== Primary metabolites in hearts of R403Q-MHC and R92W-TnT hypertrophic cardiomyopathy mice and their littermate controls ==

Hypertrophic cardiomyopathy is an inherited thickening of the heart muscle most often caused by mutations in sarcomere proteins. These mice carry one of two disease mutations, R403Q in alpha-myosin heavy chain (the main adult mouse ventricular isoform; the human disease mutation is in the beta isoform) or R92W in cardiac troponin T, and each line is paired with its own non-transgenic littermates. Hearts were removed while still beating and frozen within seconds. Small polar metabolites, fatty acids and sugars were then profiled by gas chromatography–time-of-flight mass spectrometry.

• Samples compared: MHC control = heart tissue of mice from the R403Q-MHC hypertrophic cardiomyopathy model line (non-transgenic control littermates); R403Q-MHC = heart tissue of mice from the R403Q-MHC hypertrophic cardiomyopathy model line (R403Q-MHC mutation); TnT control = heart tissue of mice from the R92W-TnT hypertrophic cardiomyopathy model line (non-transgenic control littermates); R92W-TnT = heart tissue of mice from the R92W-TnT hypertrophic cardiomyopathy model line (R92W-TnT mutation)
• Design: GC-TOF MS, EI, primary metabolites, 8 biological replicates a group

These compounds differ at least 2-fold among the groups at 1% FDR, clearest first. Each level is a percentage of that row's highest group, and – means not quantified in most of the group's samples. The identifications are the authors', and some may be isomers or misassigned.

metabolite	MHC control	R403Q-MHC	TnT control	R92W-TnT
Isohexonic acid	39	34	31	100
2-Oxoglutaric acid	69	53	100	25
3-Hydroxypalmitic acid	64	30	100	75
N-Acetylhexosamine	48	48	35	100
Succinic acid	73	61	100	33
Proline	36	61	42	100
Palmitoleic acid	82	38	79	100
Glycerol	85	48	100	81

The TCA-cycle intermediates 2-oxoglutarate and succinate are highest in troponin T control hearts and much lower in R92W-TnT hearts, while proline and isohexonic acid peak in the R92W-TnT hearts. Each mutant should be read against its own littermate controls, because differences between the two model lines may reflect genetic background or processing batch rather than disease.